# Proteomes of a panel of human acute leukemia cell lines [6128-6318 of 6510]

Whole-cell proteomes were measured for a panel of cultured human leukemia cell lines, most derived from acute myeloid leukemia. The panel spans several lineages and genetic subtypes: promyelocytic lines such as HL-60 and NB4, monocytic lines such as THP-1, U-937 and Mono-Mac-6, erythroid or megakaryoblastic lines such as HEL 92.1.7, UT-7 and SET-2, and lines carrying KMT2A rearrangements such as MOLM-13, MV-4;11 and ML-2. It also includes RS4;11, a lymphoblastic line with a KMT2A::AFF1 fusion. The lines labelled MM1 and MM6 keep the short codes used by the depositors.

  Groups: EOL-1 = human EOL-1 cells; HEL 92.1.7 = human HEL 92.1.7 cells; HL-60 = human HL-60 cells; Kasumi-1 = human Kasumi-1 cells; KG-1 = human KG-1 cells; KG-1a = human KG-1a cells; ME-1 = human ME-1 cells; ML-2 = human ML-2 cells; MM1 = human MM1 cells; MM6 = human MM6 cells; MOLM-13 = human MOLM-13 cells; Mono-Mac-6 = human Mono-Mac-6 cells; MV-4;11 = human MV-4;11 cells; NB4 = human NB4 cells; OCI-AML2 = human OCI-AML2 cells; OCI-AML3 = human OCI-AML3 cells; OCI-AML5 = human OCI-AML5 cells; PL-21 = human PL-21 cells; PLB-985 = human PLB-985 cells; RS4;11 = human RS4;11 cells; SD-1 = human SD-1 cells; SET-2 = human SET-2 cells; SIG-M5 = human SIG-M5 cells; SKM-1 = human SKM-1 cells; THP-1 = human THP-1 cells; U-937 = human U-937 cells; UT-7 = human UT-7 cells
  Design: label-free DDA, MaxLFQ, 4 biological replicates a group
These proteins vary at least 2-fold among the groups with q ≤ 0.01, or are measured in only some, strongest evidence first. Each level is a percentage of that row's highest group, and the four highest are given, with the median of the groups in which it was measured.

gene	name	levels
DOP1A	Protein DOP1A	MM1 (100), SD-1 (58), Mono-Mac-6 (42), MM6 (40)
GRAP	GRB2-related adapter protein	SD-1 (100), RS4;11 (59), MV-4;11 (30)
BLTP2	Bridge-like lipid transfer protein family member 2	OCI-AML5 (100), HL-60 (96), Kasumi-1 (84), MOLM-13 (83), median of 17 (65)
PAPOLG	Poly(A) polymerase gamma	U-937 (100), SIG-M5 (86), OCI-AML3 (80), SKM-1 (77), median of 24 (58)
CHST13	Carbohydrate sulfotransferase 13	EOL-1 (100), OCI-AML3 (91), MM1 (81), MM6 (67), median of 7 (67)
RAI14	Ankycorbin	SET-2 (100), SKM-1 (56), HEL 92.1.7 (54), KG-1a (31)
TANK	TRAF family member-associated NF-kappa-B activator	OCI-AML3 (100), THP-1 (93), MM6 (88), PL-21 (85), median of 18 (72)
DHRS11	Dehydrogenase/reductase SDR family member 11	UT-7 (100), SKM-1 (32), ML-2 (27), Mono-Mac-6 (23), median of 5 (27)
AUH	Methylglutaconyl-CoA hydratase, mitochondrial	NB4 (100), KG-1a (96), Kasumi-1 (80), MOLM-13 (66), median of 13 (59)
YTHDC2	3'-5' RNA helicase YTHDC2	PLB-985 (100), SD-1 (95), Kasumi-1 (92), RS4;11 (85), median of 27 (66)
COBLL1	Cordon-bleu protein-like 1	SET-2 (100), HEL 92.1.7 (62), KG-1a (44)
MTMR2	Phosphatidylinositol-3,5-bisphosphate 3-phosphatase MTMR2	KG-1a (100), SET-2 (87), NB4 (69), SD-1 (68), median of 14 (56)
INPP5A	Inositol polyphosphate-5-phosphatase A	MM6 (100), MV-4;11 (97), SKM-1 (82), NB4 (75), median of 13 (63)
VAMP5	Vesicle-associated membrane protein 5	SET-2 (100), KG-1a (38), SKM-1 (28)
CTTNBP2NL	CTTNBP2 N-terminal-like protein	MM1 (100), HL-60 (46), ML-2 (45), NB4 (43), median of 16 (38)
WDR13	WD repeat-containing protein 13	UT-7 (100), ME-1 (90), SET-2 (81), MM1 (78), median of 15 (64)
MYL9	Myosin regulatory light polypeptide 9	THP-1 (100), MM1 (44), HEL 92.1.7 (34)
DIPK2A	Divergent protein kinase domain 2A	PL-21 (100), OCI-AML5 (89), MM1 (73), OCI-AML3 (71), median of 23 (56)
UNC119	Protein unc-119 homolog A	SD-1 (100), SKM-1 (63), THP-1 (46), PLB-985 (32)
PYROXD1	Pyridine nucleotide-disulfide oxidoreductase domain-containing protein 1	PL-21 (100), ML-2 (99), OCI-AML2 (94), PLB-985 (81), median of 15 (65)
TASOR2	Protein TASOR 2	HEL 92.1.7 (100), OCI-AML3 (82), KG-1a (81), NB4 (78), median of 23 (64)
HMGN4	High mobility group nucleosome-binding domain-containing protein 4	OCI-AML2 (100), KG-1 (99), PLB-985 (77), NB4 (76), median of 16 (63)
ZBTB21	Zinc finger and BTB domain-containing protein 21	MV-4;11 (100), UT-7 (93), U-937 (80), SKM-1 (68), median of 13 (51)
ADIPOR2	Adiponectin receptor protein 2	MV-4;11 (100), MOLM-13 (96), HEL 92.1.7 (79), SIG-M5 (65), median of 6 (65)
ZDHHC2	Palmitoyltransferase ZDHHC2	ML-2 (100), MOLM-13 (94), SKM-1 (87), HL-60 (82), median of 16 (64)
SH2D2A	SH2 domain-containing protein 2A	RS4;11 (100), UT-7 (33)
CENPP	Centromere protein P	ML-2 (100), RS4;11 (83), HL-60 (77), PLB-985 (75), median of 17 (41)
TTC7A	Tetratricopeptide repeat protein 7A	ML-2 (100), Mono-Mac-6 (67), MV-4;11 (62), PL-21 (59), median of 8 (54)
ATG4C	Cysteine protease ATG4C	UT-7 (100), MV-4;11 (67), Mono-Mac-6 (67), EOL-1 (62), median of 16 (49)
ABHD6	Monoacylglycerol lipase ABHD6	SKM-1 (100), ME-1 (68), U-937 (67), Kasumi-1 (39), median of 6 (39)
MND1	Meiotic nuclear division protein 1 homolog	THP-1 (100), SD-1 (90), HL-60 (78), OCI-AML2 (70), median of 13 (61)
LIN54	Protein lin-54 homolog	ME-1 (100), HL-60 (99), THP-1 (96), MM6 (95), median of 26 (68)
VCPKMT	Protein N-lysine methyltransferase METTL21D	SD-1 (100), Kasumi-1 (48), HL-60 (47), OCI-AML3 (47), median of 5 (47)
HRC	Sarcoplasmic reticulum histidine-rich calcium-binding protein	THP-1 (100), MM1 (59), MM6 (56), Mono-Mac-6 (45)
ZMAT3	Zinc finger matrin-type protein 3	SIG-M5 (100), KG-1a (61), SD-1 (50), SET-2 (41)
ZFTRAF1	Zinc finger TRAF-type-containing protein 1	MOLM-13 (100), OCI-AML3 (94), KG-1 (93), U-937 (75), median of 18 (64)
MGRN1	E3 ubiquitin-protein ligase MGRN1	MV-4;11 (100), THP-1 (89), OCI-AML5 (86), U-937 (81), median of 22 (63)
TEP1	Telomerase protein component 1	MM1 (100), SIG-M5 (59), OCI-AML3 (51), SKM-1 (29)
TM2D3	TM2 domain-containing protein 3	HL-60 (100), MM6 (87), SKM-1 (86), U-937 (75), median of 20 (61)
BPI	Bactericidal permeability-increasing protein	PLB-985 (100), MOLM-13 (87), SKM-1 (58), OCI-AML2 (53), median of 5 (58)
GATAD1	GATA zinc finger domain-containing protein 1	THP-1 (100), NB4 (83), KG-1a (74), OCI-AML2 (71), median of 11 (66)
INTS15	Integrator complex subunit 15	ME-1 (100), ML-2 (93), EOL-1 (89), HL-60 (87), median of 24 (57)
ITFG1	T-cell immunomodulatory protein	MM6 (100), HL-60 (90), MM1 (89), OCI-AML3 (84), median of 13 (55)
SEPSECS	O-phosphoseryl-tRNA(Sec) selenium transferase	MM1 (100), EOL-1 (87), RS4;11 (80), ML-2 (80), median of 22 (61)
INPP4A	Inositol polyphosphate-4-phosphatase type I A	SKM-1 (100), SIG-M5 (89), OCI-AML3 (82), PLB-985 (77), median of 22 (63)
MSRB2	Methionine-R-sulfoxide reductase B2, mitochondrial	KG-1a (100), MM1 (86), MV-4;11 (84), THP-1 (84), median of 8 (77)
CAMLG	Guided entry of tail-anchored proteins factor CAMLG	UT-7 (100), HEL 92.1.7 (59), SET-2 (56), SD-1 (47), median of 6 (47)
GIMAP1	GTPase IMAP family member 1	KG-1a (100), KG-1 (83), SET-2 (68), MV-4;11 (58), median of 7 (58)
USF2	Upstream stimulatory factor 2	SD-1 (100), MV-4;11 (96), U-937 (86), RS4;11 (85), median of 23 (63)
FBXO3	F-box only protein 3	SKM-1 (100), KG-1 (87), RS4;11 (86), MOLM-13 (80), median of 26 (59)
SELENOO	Protein adenylyltransferase SelO, mitochondrial	U-937 (100), SKM-1 (76), Kasumi-1 (70), SET-2 (64), median of 14 (50)
CCDC167	Coiled-coil domain-containing protein 167	KG-1 (100), KG-1a (78), HL-60 (50), HEL 92.1.7 (49), median of 6 (49)
CCND3	G1/S-specific cyclin-D3	ML-2 (100), RS4;11 (83), EOL-1 (79), THP-1 (74), median of 13 (59)
ZFX/ZFY	Zinc finger X-chromosomal protein	RS4;11 (100), SET-2 (77), SD-1 (77), EOL-1 (72), median of 23 (64)
HLA-F	HLA class I histocompatibility antigen, alpha chain F	SD-1 (100), SET-2 (56), SKM-1 (38)
NFIA	Nuclear factor 1 A-type	UT-7 (100), MM1 (42), SET-2 (30)
CNOT6	CCR4-NOT transcription complex subunit 6	PLB-985 (100), SIG-M5 (90), THP-1 (71), MV-4;11 (69), median of 14 (59)
SENP7	Sentrin-specific protease 7	PL-21 (100), Mono-Mac-6 (89), OCI-AML2 (86), THP-1 (86), median of 20 (61)
TENT5A	Terminal nucleotidyltransferase 5A	MM6 (100), THP-1 (90), PLB-985 (83), Mono-Mac-6 (75), median of 7 (75)
TBC1D22B	TBC1 domain family member 22B	UT-7 (100), MM1 (95), SET-2 (84), EOL-1 (73), median of 12 (67)
HJURP	Holliday junction recognition protein	THP-1 (100), HEL 92.1.7 (94), KG-1 (88), EOL-1 (71), median of 19 (60)
MON1B	Vacuolar fusion protein MON1 homolog B	SKM-1 (100), HL-60 (92), ML-2 (91), THP-1 (75), median of 19 (61)
NEDD9	Enhancer of filamentation 1	OCI-AML3 (100), SD-1 (63), MOLM-13 (42)
RASSF5	Ras association domain-containing protein 5	SKM-1 (100), SD-1 (92), NB4 (72), ML-2 (70), median of 11 (63)
PER3	Period circadian protein homolog 3	HEL 92.1.7 (100), KG-1 (55), NB4 (50), MOLM-13 (36)
FBXW11	F-box/WD repeat-containing protein 11	SKM-1 (100), SD-1 (59), PLB-985 (59), SIG-M5 (58), median of 9 (56)
PLXDC2	Plexin domain-containing protein 2	Kasumi-1 (100), SD-1 (62), MV-4;11 (32)
CNNM4	Metal transporter CNNM4	SKM-1 (100), ME-1 (93), SD-1 (91), KG-1 (80), median of 12 (71)
DPP8	Dipeptidyl peptidase 8	ML-2 (100), MM6 (90), THP-1 (87), SKM-1 (79), median of 17 (55)
VMA12	Vacuolar ATPase assembly protein VMA12	NB4 (100), KG-1 (94), PL-21 (86), MM1 (85), median of 23 (62)
CD40	Tumor necrosis factor receptor superfamily member 5	SD-1 (100), UT-7 (74), RS4;11 (50), SKM-1 (31)
DDX60L	Probable ATP-dependent RNA helicase DDX60-like	MOLM-13 (100), THP-1 (91), OCI-AML2 (65), PL-21 (54), median of 8 (52)
SAMD9L	Sterile alpha motif domain-containing protein 9-like	SD-1 (100), SET-2 (38)
VSTM1	V-set and transmembrane domain-containing protein 1	SET-2 (100), ME-1 (81), KG-1 (53), KG-1a (42)
LRP2	Low-density lipoprotein receptor-related protein 2	UT-7 (100), RS4;11 (97), SKM-1 (79), PLB-985 (18)
SUFU	Suppressor of fused homolog	KG-1a (100), KG-1 (33)
RASAL2	Ras GTPase-activating protein nGAP	MV-4;11 (100), OCI-AML2 (66), OCI-AML5 (62), SD-1 (39)
CCDC158	Coiled-coil domain-containing protein 158	Mono-Mac-6 (100), EOL-1 (92), ML-2 (91), MOLM-13 (78), median of 8 (45)
GYPC	Glycophorin-C	KG-1a (100), HEL 92.1.7 (85), Kasumi-1 (84), Mono-Mac-6 (56), median of 5 (84)
ELF2	ETS-related transcription factor Elf-2	ML-2 (100), KG-1a (97), RS4;11 (96), THP-1 (88), median of 19 (66)
COL1A1	Collagen alpha-1(I) chain	HL-60 (100), SKM-1 (58), MM1 (47), U-937 (43), median of 6 (43)
LRP1	Prolow-density lipoprotein receptor-related protein 1	MM1 (100), SIG-M5 (67), MM6 (59), OCI-AML3 (49), median of 5 (59)
GAPT	Protein GAPT	PLB-985 (100), MM1 (79), ME-1 (76), ML-2 (64), median of 6 (64)
CDT1	DNA replication factor Cdt1	MM1 (100), NB4 (82), KG-1a (74), HEL 92.1.7 (74), median of 10 (62)
C19orf25	UPF0449 protein C19orf25	SET-2 (100), ME-1 (92), UT-7 (87), SIG-M5 (77), median of 26 (56)
GFI1B	Zinc finger protein Gfi-1b	HEL 92.1.7 (100), SET-2 (66), UT-7 (61), KG-1a (36)
LATS1	Serine/threonine-protein kinase LATS1	KG-1a (100), UT-7 (99), SET-2 (94), HEL 92.1.7 (88), median of 15 (63)
DHRS13	Dehydrogenase/reductase SDR family member 13	SKM-1 (100), HL-60 (93), ME-1 (74), SD-1 (72), median of 10 (58)
ANKRD13D	Ankyrin repeat domain-containing protein 13D	THP-1 (100), OCI-AML2 (86), RS4;11 (64), SIG-M5 (63), median of 12 (48)
FLCN	Folliculin	PL-21 (100), OCI-AML3 (85), OCI-AML2 (78), U-937 (74), median of 13 (64)
GTF2A1	Transcription initiation factor IIA subunit 1	KG-1a (100), THP-1 (65), SD-1 (62), KG-1 (52), median of 6 (52)
CD200	OX-2 membrane glycoprotein	Kasumi-1 (100), SD-1 (98), EOL-1 (48), KG-1a (44)
BOD1	Biorientation of chromosomes in cell division protein 1	KG-1 (100), KG-1a (91), U-937 (52), Kasumi-1 (44)
NKAPD1	Uncharacterized protein NKAPD1	ME-1 (100), KG-1a (91), PLB-985 (80), SKM-1 (75), median of 15 (52)
FBXW9	F-box/WD repeat-containing protein 9	Kasumi-1 (100), OCI-AML5 (96), ME-1 (94), MV-4;11 (64), median of 15 (53)
KCTD15	BTB/POZ domain-containing protein KCTD15	SET-2 (100), EOL-1 (77), UT-7 (77), RS4;11 (77), median of 25 (54)
SLC26A6	Solute carrier family 26 member 6	MOLM-13 (100), MM6 (98), MM1 (96), Mono-Mac-6 (83), median of 16 (62)
EPHX2	Bifunctional epoxide hydrolase 2	HEL 92.1.7 (100), SET-2 (64), Mono-Mac-6 (49), RS4;11 (40)
TSPAN3	Tetraspanin-3	U-937 (100), THP-1 (68), KG-1 (31)
CRYM	Ketimine reductase mu-crystallin	SET-2 (100), HEL 92.1.7 (70), UT-7 (38)
TMEM120B	Transmembrane protein 120B	HL-60 (100), UT-7 (29)
DHRS3	Short-chain dehydrogenase/reductase 3	SKM-1 (100), HEL 92.1.7 (78), SET-2 (62), MM6 (62), median of 7 (62)
HENMT1	Small RNA 2'-O-methyltransferase	KG-1a (100), KG-1 (87), ME-1 (59), NB4 (58), median of 9 (51)
CFAP36	Cilia- and flagella-associated protein 36	U-937 (100), SD-1 (93), UT-7 (81), RS4;11 (77), median of 8 (59)
CD226	CD226 antigen	SET-2 (100), HEL 92.1.7 (86), KG-1 (42)
ATE1	Arginyl-tRNA--protein transferase 1	ML-2 (100), RS4;11 (99), Kasumi-1 (96), SET-2 (94), median of 27 (73)
ZNF48	Zinc finger protein 48	RS4;11 (100), SKM-1 (62), HL-60 (61), U-937 (60), median of 14 (52)
PLPP6	Polyisoprenoid diphosphate/phosphate phosphohydrolase PLPP6	SET-2 (100), MV-4;11 (76), SKM-1 (69), ML-2 (60), median of 6 (60)
GGCX	Vitamin K-dependent gamma-carboxylase	HEL 92.1.7 (100), SKM-1 (99), OCI-AML3 (69), Kasumi-1 (60), median of 9 (53)
CD1D	Antigen-presenting glycoprotein CD1d	OCI-AML3 (100), MM6 (33)
GATA2	Endothelial transcription factor GATA-2	SET-2 (100), HEL 92.1.7 (81), UT-7 (74), KG-1 (67), median of 6 (67)
PPT2	Lysosomal thioesterase PPT2	SET-2 (100), UT-7 (71), ME-1 (63), SKM-1 (35), median of 6 (35)
RAB39A	Ras-related protein Rab-39A	RS4;11 (100), OCI-AML3 (62), MV-4;11 (36)
ZCCHC4	rRNA N(6)-adenosine-methyltransferase ZCCHC4	SKM-1 (100), Kasumi-1 (83), THP-1 (82), MM6 (66), median of 12 (58)
MCTP2	Multiple C2 and transmembrane domain-containing protein 2	ME-1 (100), RS4;11 (73), SET-2 (64), U-937 (61), median of 11 (52)
BLTP3A	Bridge-like lipid transfer protein family member 3A	KG-1a (100), RS4;11 (99), ML-2 (78), SKM-1 (75), median of 26 (62)
SLFN13	Schlafen family member 13	HL-60 (100), HEL 92.1.7 (76), UT-7 (57), EOL-1 (56), median of 12 (54)
PLEKHG4	Puratrophin-1	ML-2 (100), HEL 92.1.7 (79), HL-60 (73), KG-1a (65), median of 8 (60)
MOB2	MOB kinase activator 2	OCI-AML5 (100), ML-2 (96), SKM-1 (91), PLB-985 (83), median of 22 (71)
CYTH4	Cytohesin-4	SKM-1 (100), MOLM-13 (79), THP-1 (78), OCI-AML2 (64), median of 8 (58)
INO80C	INO80 complex subunit C	KG-1a (100), HEL 92.1.7 (92), ME-1 (87), U-937 (78), median of 14 (62)
RAB37	Ras-related protein Rab-37	OCI-AML3 (100), Kasumi-1 (99), MV-4;11 (81), OCI-AML5 (77), median of 13 (66)
TFPT	TCF3 fusion partner	THP-1 (100), SET-2 (91), MV-4;11 (88), ME-1 (87), median of 21 (56)
WWOX	WW domain-containing oxidoreductase	ME-1 (100), MM1 (94), SKM-1 (85), HL-60 (79), median of 14 (57)
MFGE8	Lactadherin	HEL 92.1.7 (100), KG-1 (47), RS4;11 (45), SET-2 (43)
PFKFB3	6-phosphofructo-2-kinase/fructose-2,6-bisphosphatase 3	ME-1 (100), OCI-AML2 (84), SET-2 (83), KG-1 (82), median of 14 (66)
PJA2	E3 ubiquitin-protein ligase Praja-2	HEL 92.1.7 (100), UT-7 (78), OCI-AML5 (75), SET-2 (71), median of 17 (49)
ST3GAL1	CMP-N-acetylneuraminate-beta-galactosamide-alpha-2,3-sialyltransferase 1	MOLM-13 (100), U-937 (70), ME-1 (62), MM6 (60), median of 8 (59)
HSPA6	Heat shock 70 kDa protein 6	Mono-Mac-6 (100), MM1 (97), KG-1a (80), PLB-985 (75), median of 13 (68)
MED30	Mediator of RNA polymerase II transcription subunit 30	HEL 92.1.7 (100), SD-1 (99), KG-1a (87), NB4 (86), median of 20 (67)
LIAS	Lipoyl synthase, mitochondrial	HL-60 (100), U-937 (50), Kasumi-1 (43), SET-2 (38), median of 7 (38)
FIRRM	FIGNL1-interacting regulator of recombination and mitosis	THP-1 (100), U-937 (100), HL-60 (76), PL-21 (68), median of 10 (64)
GORAB	RAB6-interacting golgin	ME-1 (100), MM6 (97), SKM-1 (84), EOL-1 (78), median of 16 (72)
BRMS1	Breast cancer metastasis-suppressor 1	ML-2 (100), RS4;11 (90), NB4 (90), HL-60 (82), median of 26 (73)
SIPA1L1	Signal-induced proliferation-associated 1-like protein 1	SET-2 (100), SD-1 (100), OCI-AML3 (74), ML-2 (57), median of 10 (47)
MTA3	Metastasis-associated protein MTA3	NB4 (100), SKM-1 (56), OCI-AML3 (56), RS4;11 (49), median of 8 (45)
LOXL3	Lysyl oxidase homolog 3	HL-60 (100), ME-1 (59), Kasumi-1 (57), Mono-Mac-6 (55), median of 11 (53)
MAOA	Amine oxidase [flavin-containing] A	UT-7 (100), SET-2 (74), MM1 (32)
NTHL1	Endonuclease III-like protein 1	HL-60 (100), OCI-AML5 (85), MV-4;11 (78), NB4 (70), median of 15 (65)
TNFSF13B	Tumor necrosis factor ligand superfamily member 13B	U-937 (100), PL-21 (80), KG-1a (66), PLB-985 (64), median of 6 (64)
PIGO	GPI ethanolamine phosphate transferase 3, catalytic subunit	Kasumi-1 (100), OCI-AML5 (88), HL-60 (82), KG-1a (69), median of 11 (59)
BRIP1	Fanconi anemia group J protein	RS4;11 (100), THP-1 (81), OCI-AML3 (71), Kasumi-1 (63), median of 7 (63)
GNPDA2	Glucosamine-6-phosphate deaminase 2	Kasumi-1 (100), KG-1a (87), HEL 92.1.7 (73), MV-4;11 (70), median of 9 (65)
COA5	Cytochrome c oxidase assembly factor 5	SKM-1 (100), OCI-AML2 (74), SIG-M5 (68), Mono-Mac-6 (55), median of 7 (55)
TCF4	Transcription factor 4	Kasumi-1 (100), NB4 (93), SET-2 (93), SD-1 (89), median of 9 (79)
SLC27A1	Long-chain fatty acid transport protein 1	MV-4;11 (100), EOL-1 (92), OCI-AML5 (80), Mono-Mac-6 (77), median of 13 (57)
ATP9B	Probable phospholipid-transporting ATPase IIB	HL-60 (100), MM1 (94), THP-1 (65), Mono-Mac-6 (63), median of 7 (63)
FAAP100	Fanconi anemia core complex-associated protein 100	MM6 (100), ML-2 (95), HL-60 (93), OCI-AML2 (87), median of 18 (63)
KANSL1	KAT8 regulatory NSL complex subunit 1	RS4;11 (100), THP-1 (83), PL-21 (75), SIG-M5 (63), median of 18 (58)
USP20	Ubiquitin carboxyl-terminal hydrolase 20	MM1 (100), MM6 (85), U-937 (71), ML-2 (70), median of 9 (69)
TMEM131	Transmembrane protein 131	HL-60 (100), MM6 (88), Kasumi-1 (77), U-937 (77), median of 18 (66)
PIK3C2B	Phosphatidylinositol 4-phosphate 3-kinase C2 domain-containing subunit beta	SD-1 (100), KG-1 (95), OCI-AML5 (89), RS4;11 (70), median of 9 (58)
HECTD4	Probable E3 ubiquitin-protein ligase HECTD4	HL-60 (100), KG-1 (92), KG-1a (87), ML-2 (84), median of 19 (70)
ARHGAP11A	Rho GTPase-activating protein 11A	U-937 (100), MM6 (60), Mono-Mac-6 (57), THP-1 (56), median of 15 (45)
SFT2D2	Vesicle transport protein SFT2B	ML-2 (100), HL-60 (87), PL-21 (69), SKM-1 (61), median of 9 (60)
SH3BP2	SH3 domain-binding protein 2	SKM-1 (100), U-937 (43), PL-21 (34), OCI-AML3 (28)
PPP2R2D	Serine/threonine-protein phosphatase 2A 55 kDa regulatory subunit B delta isoform	OCI-AML5 (100), THP-1 (94), PLB-985 (79), NB4 (78), median of 12 (65)
USP1	Ubiquitin carboxyl-terminal hydrolase 1	RS4;11 (100), SKM-1 (82), U-937 (78), PL-21 (74), median of 23 (59)
GRAMD1A	Protein Aster-A	Kasumi-1 (100), UT-7 (77), SD-1 (72), SET-2 (69), median of 14 (58)
R3HDM1	R3H domain-containing protein 1	SD-1 (100), HL-60 (94), KG-1a (73), THP-1 (60), median of 27 (44)
PIK3R2	Phosphatidylinositol 3-kinase regulatory subunit beta	SIG-M5 (100), RS4;11 (99), SKM-1 (99), ME-1 (98), median of 26 (72)
HECA	Headcase protein homolog	ML-2 (100), OCI-AML2 (47), Kasumi-1 (35)
FCSK	L-fucose kinase	MM1 (100), SD-1 (58), SKM-1 (57), MOLM-13 (54), median of 13 (50)
ESS2	Splicing factor ESS-2 homolog	THP-1 (100), KG-1a (68), SKM-1 (68), OCI-AML3 (67), median of 25 (59)
SELL	L-selectin	SD-1 (100), KG-1a (47)
CACUL1	CDK2-associated and cullin domain-containing protein 1	PL-21 (100), ME-1 (63), HL-60 (57), SET-2 (51), median of 18 (43)
MRPL52	Large ribosomal subunit protein mL52	HL-60 (100), SET-2 (96), OCI-AML5 (74), KG-1a (65), median of 10 (63)
B4GAT1	Beta-1,4-glucuronyltransferase 1	MM6 (100), HL-60 (96), ME-1 (81), ML-2 (75), median of 5 (81)
CSPG4	Chondroitin sulfate proteoglycan 4	MM1 (100), MM6 (37)
PLCL2	Inactive phospholipase C-like protein 2	KG-1a (100), MM1 (74), OCI-AML5 (65), SIG-M5 (64), median of 15 (51)
GPAT3	Glycerol-3-phosphate acyltransferase 3	SKM-1 (100), SET-2 (49)
STX10	Syntaxin-10	ME-1 (100), U-937 (99), MM1 (90), PL-21 (88), median of 27 (70)
MMACHC	Cyanocobalamin reductase / alkylcobalamin dealkylase	SKM-1 (100), SET-2 (73), SIG-M5 (70), RS4;11 (68), median of 11 (62)
FPGT	Fucose-1-phosphate guanylyltransferase	SKM-1 (100), EOL-1 (86), MV-4;11 (79), MOLM-13 (76), median of 7 (76)
EXD2	Exonuclease 3'-5' domain-containing protein 2	MOLM-13 (100), MV-4;11 (86), PL-21 (84), SIG-M5 (77), median of 20 (54)
POTEE	POTE ankyrin domain family member E	U-937 (100), MM1 (95), Mono-Mac-6 (93), MM6 (28)
ZNF761	Zinc finger protein 761	SET-2 (100), ML-2 (92), NB4 (86), THP-1 (81), median of 15 (72)
SPICE1	Spindle and centriole-associated protein 1	ML-2 (100), MV-4;11 (35)
CENPN	Centromere protein N	U-937 (100), PL-21 (68), OCI-AML3 (55), MM6 (46), median of 5 (55)
NR2F2/NR2F1	COUP transcription factor 2	HL-60 (100), SET-2 (75), NB4 (59), UT-7 (52), median of 5 (59)
PITPNM1	Membrane-associated phosphatidylinositol transfer protein 1	HL-60 (100), PLB-985 (88), SKM-1 (86), Kasumi-1 (74), median of 8 (70)
MAPK9	Mitogen-activated protein kinase 9	SKM-1 (100), OCI-AML2 (100), OCI-AML5 (87), ML-2 (86), median of 24 (65)
MRPS18C	Small ribosomal subunit protein bS18m	HL-60 (100), HEL 92.1.7 (87), PLB-985 (84), OCI-AML5 (65), median of 10 (57)
RC3H1	Roquin-1	MOLM-13 (100), OCI-AML3 (82), PL-21 (80), UT-7 (77), median of 23 (61)
FARP1	FERM, ARHGEF and pleckstrin domain-containing protein 1	SET-2 (100), UT-7 (40)
PI4K2B	Phosphatidylinositol 4-kinase type 2-beta	OCI-AML3 (100), HL-60 (97), PL-21 (97), MM1 (91), median of 15 (80)
FAM120C	Constitutive coactivator of PPAR-gamma-like protein 2	RS4;11 (100), ML-2 (89), OCI-AML3 (73), NB4 (59), median of 6 (59)
MOCS2	Molybdopterin synthase catalytic subunit	SKM-1 (100), HEL 92.1.7 (77), RS4;11 (53), OCI-AML5 (47), median of 6 (47)
LRP8	Low-density lipoprotein receptor-related protein 8	U-937 (100), RS4;11 (61), SIG-M5 (55), PL-21 (45), median of 6 (45)
MEX3B	RNA-binding protein MEX3B	KG-1 (100), UT-7 (51), RS4;11 (42), HEL 92.1.7 (41), median of 5 (42)
SLC9A6	Sodium/hydrogen exchanger 6	HEL 92.1.7 (100), SET-2 (93), KG-1a (79), UT-7 (76), median of 13 (66)